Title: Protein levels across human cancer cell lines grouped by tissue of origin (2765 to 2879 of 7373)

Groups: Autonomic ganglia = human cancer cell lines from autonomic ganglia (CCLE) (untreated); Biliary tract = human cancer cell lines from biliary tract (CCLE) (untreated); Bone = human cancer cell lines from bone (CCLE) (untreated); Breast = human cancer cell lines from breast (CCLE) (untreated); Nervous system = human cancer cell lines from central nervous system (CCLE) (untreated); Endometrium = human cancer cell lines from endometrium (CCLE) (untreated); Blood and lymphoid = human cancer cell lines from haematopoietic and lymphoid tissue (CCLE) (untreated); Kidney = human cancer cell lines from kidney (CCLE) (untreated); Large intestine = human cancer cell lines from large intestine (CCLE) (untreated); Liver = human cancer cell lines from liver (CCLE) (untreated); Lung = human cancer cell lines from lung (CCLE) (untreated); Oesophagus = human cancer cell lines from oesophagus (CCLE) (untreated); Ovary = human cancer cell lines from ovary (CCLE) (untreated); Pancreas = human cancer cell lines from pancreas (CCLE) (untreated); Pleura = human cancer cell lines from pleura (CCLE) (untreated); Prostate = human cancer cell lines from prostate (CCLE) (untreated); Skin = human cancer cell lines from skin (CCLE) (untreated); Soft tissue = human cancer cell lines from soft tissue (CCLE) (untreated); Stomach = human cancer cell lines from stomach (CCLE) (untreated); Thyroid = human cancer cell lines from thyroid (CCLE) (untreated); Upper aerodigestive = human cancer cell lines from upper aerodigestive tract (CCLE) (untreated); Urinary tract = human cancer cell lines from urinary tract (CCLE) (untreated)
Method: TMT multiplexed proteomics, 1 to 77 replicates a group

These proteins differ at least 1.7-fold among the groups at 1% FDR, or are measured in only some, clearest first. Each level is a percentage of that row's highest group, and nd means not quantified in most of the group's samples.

symbol	description	Autonomic ganglia	Biliary tract	Bone	Breast	Nervous system	Endometrium	Blood and lymphoid	Kidney	Large intestine	Liver	Lung	Oesophagus	Ovary	Pancreas	Pleura	Prostate	Skin	Soft tissue	Stomach	Thyroid	Upper aerodigestive	Urinary tract
SUMO3	Small ubiquitin-related modifier 2	48	29	74	54	37	33	89	44	47	40	47	48	49	53	58	81	47	23	48	100	35	49
SLC11A2	Natural resistance-associated macrophage protein 2	nd	45	35	44	63	42	18	37	39	40	34	30	34	44	52	70	42	51	40	100	43	47
NR2C2AP	Nuclear receptor 2C2-associated protein	56	28	87	58	32	48	100	58	53	44	44	37	45	39	50	54	49	38	42	55	28	42
WDR81	WD repeat-containing protein 81	46	60	45	61	78	59	80	99	57	82	60	53	51	52	74	56	100	57	57	73	67	51
UPF3A	Regulator of nonsense transcripts 3A	55	nd	37	62	35	36	100	42	70	58	59	44	51	45	41	45	48	49	46	30	54	46
MAP2K2	Dual specificity mitogen-activated protein kinase kinase 2	79	40	64	68	63	52	100	69	67	52	58	55	49	54	82	68	79	84	68	58	47	45
BCL2L2	Bcl-2-like protein 2	81	68	100	63	49	70	89	39	62	71	64	77	68	66	44	59	49	78	54	45	79	75
TENM2	Teneurin-2	nd	nd	49	20	77	19	13	nd	18	nd	18	23	19	17	100	nd	nd	35	14	nd	34	15
PHF10	PHD finger protein 10	57	51	100	56	44	82	88	47	60	69	62	95	57	60	37	78	46	39	52	47	69	63
CLRN3	Clarin-3	nd	nd	nd	nd	nd	nd	nd	nd	82	100	nd	nd	nd	nd	8	nd	nd	nd	nd	nd	nd	nd
LRIF1	Ligand-dependent nuclear receptor-interacting factor 1	81	56	87	70	45	80	99	32	63	70	73	75	72	80	36	100	73	67	47	55	68	81
CDS1	Phosphatidate cytidylyltransferase 1	nd	58	nd	66	45	40	16	46	56	32	43	54	50	56	100	nd	28	nd	46	55	82	63
BST1	ADP-ribosyl cyclase/cyclic ADP-ribose hydrolase 2	21	6	10	5	9	5	9	nd	5	4	5	5	5	10	13	nd	24	3	3	100	4	5
TMT1A	Thiol S-methyltransferase TMT1A	66	18	37	58	46	19	37	15	25	40	21	31	31	17	10	100	13	9	12	10	14	26
MFAP1	Microfibrillar-associated protein 1	100	43	94	58	50	84	78	47	61	56	62	74	59	68	38	68	54	57	57	27	70	78
MCM7	DNA replication licensing factor MCM7	38	79	62	57	57	60	100	48	60	68	65	74	72	57	47	55	52	64	54	56	54	55
F2R	Proteinase-activated receptor 1	nd	43	48	10	100	12	11	38	10	nd	nd	nd	22	24	61	nd	40	18	nd	47	30	16
SAMD11	Sterile alpha motif domain-containing protein 11	8	nd	100	nd	nd	nd	nd	nd	nd	nd	nd	nd	nd	nd	nd	9	nd	5	nd	nd	nd	nd
PBX2	Pre-B-cell leukemia transcription factor 2	100	nd	86	46	32	71	80	41	49	62	51	64	63	62	43	37	67	91	69	46	64	57
SH3BP5L	SH3 domain-binding protein 5-like	100	28	30	34	30	43	49	58	25	37	35	32	34	32	39	45	37	27	29	21	22	41
EPHX2	Bifunctional epoxide hydrolase 2	37	54	24	43	18	46	34	34	79	72	29	22	35	26	18	100	20	31	44	45	28	17
POLB	DNA polymerase beta	73	53	58	63	43	59	100	37	71	58	63	50	54	63	40	51	74	49	69	51	47	57
MEAF6	Chromatin modification-related protein MEAF6	71	50	79	71	48	89	100	54	77	72	70	73	70	72	31	78	62	58	70	41	74	71
MUC4	Mucin-4	9	19	nd	nd	13	10	13	13	nd	nd	12	26	nd	100	11	nd	nd	10	13	9	20	nd
SART1	U4/U6.U5 tri-snRNP-associated protein 1	79	49	80	58	54	73	89	48	62	62	64	72	68	64	49	84	53	55	62	34	100	78
LRCH1	Leucine-rich repeat and calponin homology domain-containing protein 1	65	89	74	53	55	62	62	71	100	45	52	59	57	58	53	54	89	38	74	79	90	68
ABI3	ABI gene family member 3	nd	nd	70	nd	13	nd	100	nd	nd	nd	nd	nd	nd	nd	40	10	nd	19	nd	16	nd	nd
YIF1A	Protein YIF1A	nd	nd	47	63	73	42	30	63	49	57	52	47	60	60	64	41	50	48	48	100	67	55
TMUB1	Transmembrane and ubiquitin-like domain-containing protein 1	77	87	66	60	88	76	50	90	71	78	72	65	83	77	22	100	75	67	73	57	73	83
ELF4	ETS-related transcription factor Elf-4	43	nd	54	51	35	37	100	51	67	58	44	62	49	62	35	35	40	39	73	36	86	77
ATXN2L	Ataxin-2-like protein	50	35	39	53	45	51	100	54	55	48	53	52	46	57	46	56	53	52	54	37	50	53
ANKRD54	Ankyrin repeat domain-containing protein 54	37	46	63	67	54	53	100	58	51	56	56	59	51	54	47	65	83	72	60	59	38	54
COMMD6	COMM domain-containing protein 6	84	31	52	59	66	50	100	79	55	52	69	46	58	52	73	57	76	72	60	72	41	67
FBXO7	F-box only protein 7	41	53	39	60	66	54	79	68	58	54	49	45	60	48	100	38	91	68	64	62	43	50
TFAP4	Transcription factor AP-4	53	44	89	58	32	73	84	37	66	55	56	100	65	65	40	72	52	64	56	31	63	62
SLC7A6OS	Probable RNA polymerase II nuclear localization protein SLC7A6OS	61	42	40	49	41	55	100	52	59	55	53	43	40	49	63	44	60	46	47	31	50	63
MYO19	Unconventional myosin-XIX	39	100	46	54	50	49	30	48	57	67	59	57	51	73	61	42	46	53	51	59	52	51
ZKSCAN4	Zinc finger protein with KRAB and SCAN domains 4	100	25	73	42	36	53	77	nd	49	43	47	65	56	36	23	57	41	39	51	31	39	54
MYO1E	Unconventional myosin-Ie	24	88	21	37	63	33	34	100	51	48	35	44	40	43	89	31	61	43	59	91	46	51
ARHGEF40	Rho guanine nucleotide exchange factor 40	93	100	86	40	78	57	35	57	42	60	49	41	62	46	72	38	71	72	51	73	52	59
SKIC8	Superkiller complex protein 8	88	65	88	61	56	69	100	60	71	68	68	69	66	65	44	75	76	78	58	52	65	56
ANXA6		51	8	76	100	55	87	33	66	34	48	26	16	50	44	56	50	43	69	66	28	17	54
LMCD1	LIM and cysteine-rich domains protein 1	49	100	44	72	45	28	19	95	25	59	33	29	37	39	31	24	59	99	52	56	21	28
ARHGAP23	Rho GTPase-activating protein 23	nd	nd	12	6	8	6	4	nd	4	nd	5	4	6	10	100	5	nd	5	7	10	6	8
GNE	Bifunctional UDP-N-acetylglucosamine 2-epimerase/N-acetylmannosamine kinase	43	51	59	42	60	28	64	84	55	57	55	29	46	76	50	33	78	72	27	100	33	62
CEND1	Cell cycle exit and neuronal differentiation protein 1	8	5	6	nd	100	5	5	nd	nd	nd	nd	4	nd	4	12	4	nd	64	2	4	nd	7
RAB3C	Ras-related protein Rab-3C	nd	76	25	42	39	36	20	27	30	47	31	27	45	34	45	60	21	29	26	100	29	31
CRACD	Capping protein-inhibiting regulator of actin dynamics	100	45	97	40	37	59	64	39	55	49	33	21	48	35	36	33	57	76	53	10	20	26
HRAS	GTPase HRas	41	39	49	59	59	62	31	53	60	64	54	74	61	80	81	62	49	56	79	70	100	71
FZD2	Frizzled-2	34	89	54	33	52	54	14	nd	19	nd	31	33	43	24	20	nd	nd	100	25	33	38	nd
PRPF4	U4/U6 small nuclear ribonucleoprotein Prp4	100	48	74	56	44	57	77	43	53	51	56	61	57	57	37	65	51	55	54	32	61	69
PBX1	Pre-B-cell leukemia transcription factor 1	100	nd	20	15	12	11	10	6	9	13	11	14	16	12	6	10	9	21	11	9	10	12
TSPYL1	Testis-specific Y-encoded-like protein 1	29	23	53	56	57	62	32	36	57	59	59	63	65	59	84	91	53	62	63	71	100	64
RAB6C	Ras-related protein Rab-6C	30	nd	57	75	84	59	36	67	65	66	69	59	82	69	77	64	54	74	84	100	76	73
POFUT1	GDP-fucose protein O-fucosyltransferase 1	78	62	82	61	100	67	42	60	47	74	66	66	65	63	78	67	81	79	50	100	74	60
BCL10	B-cell lymphoma/leukemia 10	32	27	37	45	42	53	100	59	60	39	48	45	39	49	49	39	46	42	61	47	46	74
HDAC7	Histone deacetylase 7	51	42	54	45	48	54	100	61	49	45	53	47	76	57	75	42	45	71	51	51	47	51
EFCAB7	EF-hand calcium-binding domain-containing protein 7	nd	nd	57	nd	100	nd	27	nd	nd	nd	61	75	89	nd	nd	21	nd	41	82	96	75	nd
APEH	Acylamino-acid-releasing enzyme	45	41	48	57	44	55	80	59	66	49	50	41	49	48	62	100	73	52	57	59	31	42
SSBP2	Single-stranded DNA-binding protein 2	68	23	63	nd	44	31	100	19	19	28	nd	24	33	27	12	15	nd	100	26	17	nd	31
NSL1	Kinetochore-associated protein NSL1 homolog	65	54	78	56	55	67	100	50	58	65	59	69	64	52	29	81	56	45	53	46	65	68
SRSF3	Serine/arginine-rich splicing factor 3	62	45	73	63	50	67	100	46	61	61	62	69	62	62	43	76	53	50	55	40	62	57
NEGR1	Neuronal growth regulator 1	21	88	66	14	44	15	12	31	12	22	28	15	31	17	23	14	18	34	10	100	15	19
PHGDH	D-3-phosphoglycerate dehydrogenase	10	15	94	46	31	40	100	18	41	49	41	49	51	36	28	61	50	42	47	62	25	52
TIPRL	TIP41-like protein	69	53	56	71	49	46	100	73	54	51	58	38	48	52	43	51	75	55	63	58	42	41
EHMT1	Histone-lysine N-methyltransferase EHMT1	87	39	94	62	48	100	56	39	50	62	57	86	52	56	44	69	44	70	51	49	78	72
ICAM1	Intercellular adhesion molecule 1	25	48	10	28	23	27	36	100	15	41	24	19	15	26	74	11	63	8	33	61	51	15
MEX3A	RNA-binding protein MEX3A	39	18	100	19	11	29	17	9	16	nd	17	18	22	13	14	22	nd	31	16	11	15	16
CD99	CD99 antigen	47	30	100	18	54	18	15	19	18	29	21	17	27	17	35	29	26	25	19	20	19	35
SHOX2	Short stature homeobox protein 2	nd	nd	nd	nd	100	56	nd	nd	nd	nd	nd	nd	nd	nd	38	20	nd	nd	14	nd	33	nd
AMPD3	AMP deaminase 3	nd	nd	5	10	nd	9	37	23	35	14	nd	15	13	21	100	nd	nd	33	nd	27	nd	20
PKLR	Pyruvate kinase PKLR	69	22	29	44	71	33	53	100	48	39	45	38	48	43	55	42	62	63	47	95	40	33
RFX5	DNA-binding protein RFX5	67	53	58	59	55	64	100	50	53	59	56	47	62	50	37	74	56	47	62	40	58	64
TMED9	Transmembrane emp24 domain-containing protein 9	75	81	73	78	87	90	48	57	59	72	80	75	73	89	71	75	62	88	77	73	100	73
CBL	E3 ubiquitin-protein ligase CBL	41	32	45	53	43	42	100	55	54	40	51	45	46	40	76	58	61	54	62	54	30	63
CAPG	Macrophage-capping protein	5	9	17	31	24	11	31	46	34	14	23	22	21	44	100	15	13	16	54	53	15	43
GBP1	Guanylate-binding protein 1	40	24	24	45	91	20	24	100	27	56	25	29	52	35	97	28	33	42	39	51	52	63
NCK1	SH2/SH3 adapter protein NCK1	63	37	49	57	43	39	100	68	56	47	53	51	55	59	54	45	58	53	53	58	52	53
CUTC	Copper homeostasis protein cutC homolog	100	73	38	44	40	44	98	71	43	70	57	58	59	49	46	58	39	45	43	36	39	50
ASXL1	Polycomb group protein ASXL1	62	31	69	42	36	100	57	34	45	51	37	46	45	41	33	52	41	39	32	50	39	64
YJU2	Splicing factor YJU2	60	47	78	58	57	56	100	56	60	63	59	75	51	51	45	64	59	47	65	40	56	57
PFDN5	Prefoldin subunit 5	62	45	56	48	48	45	100	56	49	49	52	45	48	43	38	54	53	40	46	58	42	60
MCM4	DNA replication licensing factor MCM4	45	59	83	53	51	74	100	48	59	58	67	80	77	55	41	57	45	63	49	48	50	54
OSBPL3	Oxysterol-binding protein-related protein 3	49	100	22	29	35	21	19	40	39	22	25	32	28	36	69	22	31	15	32	33	44	39
ZNF48	Zinc finger protein 48	100	25	28	24	20	22	28	17	28	25	24	27	34	23	16	17	16	26	20	18	38	25
APBB1	Amyloid beta precursor protein binding family B member 1	nd	9	100	nd	83	51	44	48	nd	nd	nd	nd	63	nd	88	nd	61	76	nd	nd	nd	nd
MAX	Protein max	74	41	85	66	48	72	100	38	76	64	73	97	63	98	62	94	72	60	78	42	98	79
MBD1	Methyl-CpG-binding domain protein 1	85	29	78	59	47	61	100	36	54	42	61	47	54	51	43	56	62	54	55	61	60	46
CRYBG2	Crystallin beta-gamma domain containing 2	nd	27	nd	33	19	28	21	nd	67	21	27	100	37	39	nd	23	nd	nd	55	33	78	44
STX7	Syntaxin-7	18	69	48	47	67	53	51	60	59	55	46	44	57	61	57	50	100	34	51	44	61	50
KIAA0319L	Dyslexia-associated protein KIAA0319-like protein	100	65	63	74	92	84	40	75	63	80	77	67	77	79	48	97	68	86	67	60	88	88
ADD2	Beta-adducin	18	100	24	24	60	30	85	26	15	22	27	48	73	14	17	34	22	20	15	31	39	23
WDR76	WD repeat-containing protein 76	49	51	100	58	52	59	77	39	49	54	60	56	55	50	19	57	47	55	40	38	60	76
TPCN1	Two pore channel protein 1	nd	100	28	51	86	34	29	77	49	78	74	40	77	73	50	36	64	47	54	89	68	54
XRN1	5'-3' exoribonuclease 1	25	67	50	68	66	51	86	80	72	52	61	58	61	68	75	62	76	79	67	100	64	67
ATP6V1C1	V-type proton ATPase subunit C 1	43	68	39	56	65	41	54	62	47	50	48	42	52	43	85	54	100	55	49	66	49	44
SMN1	Survival motor neuron protein	69	39	59	51	43	72	100	50	56	53	58	59	47	51	49	71	61	56	60	25	67	65
ZFPL1	Zinc finger protein-like 1	87	55	57	65	75	60	39	58	54	72	62	59	82	71	87	66	56	40	60	100	94	66
BPHL	Serine hydrolase BPHL	59	65	100	56	39	71	35	28	51	54	56	60	50	53	22	74	43	65	46	25	40	39
SETD2	Histone-lysine N-methyltransferase SETD2	63	42	75	57	57	100	67	37	52	53	56	73	56	50	46	73	55	62	60	43	65	71
GPBP1		52	38	56	60	45	46	100	44	58	52	50	50	45	46	63	35	41	50	53	30	51	54
BPNT1	3'(2'),5'-bisphosphate nucleotidase 1	93	52	52	84	48	69	95	81	74	57	62	44	52	62	48	81	100	62	66	40	40	50
BAHD1	Bromo adjacent homology domain-containing 1 protein	68	nd	82	100	49	65	93	nd	61	49	59	68	52	55	35	76	52	62	57	37	63	63
ITGBL1	Integrin beta-like protein 1	10	5	nd	nd	65	4	6	nd	nd	5	4	18	nd	18	100	nd	nd	6	5	nd	10	nd
CST7	Cystatin-F	6	5	14	9	10	7	100	11	31	13	10	9	7	9	9	4	nd	9	23	14	11	9
PMM2	Phosphomannomutase 2	68	34	48	74	42	47	92	100	90	46	53	55	51	42	46	89	67	64	68	43	41	77
LDAF1	Lipid droplet assembly factor 1	61	nd	46	80	50	52	33	83	48	33	42	54	26	60	42	28	41	22	75	100	69	53
PSME2	Proteasome activator complex subunit 2	61	58	31	89	48	37	100	62	75	63	61	40	51	60	80	35	49	54	64	72	57	73
NUP50	Nuclear pore complex protein Nup50	55	37	100	49	45	73	99	37	63	62	53	78	69	69	32	63	72	61	62	35	66	82
TM9SF4	Transmembrane 9 superfamily member 4	50	94	49	87	100	63	42	88	72	95	67	61	88	84	79	63	66	84	83	92	90	67
HDAC5	Histone deacetylase 5	52	53	85	58	51	52	100	42	61	59	59	73	50	56	41	62	59	73	67	27	47	54
RPL22L1	Ribosomal protein eL22-like	46	12	8	14	13	100	16	27	33	14	13	10	22	11	28	36	25	23	14	9	16	15
ACVR1B	Activin receptor type-1B	nd	nd	26	33	nd	nd	17	nd	33	nd	27	29	24	31	nd	18	26	100	nd	68	71	22
GTF2E2	Transcription initiation factor IIE subunit beta	100	39	76	52	53	68	100	68	70	72	67	65	72	54	49	70	68	70	63	39	56	67
RNF41	E3 ubiquitin-protein ligase NRDP1	60	56	59	63	49	52	100	57	63	52	59	62	57	56	57	88	63	43	56	37	57	58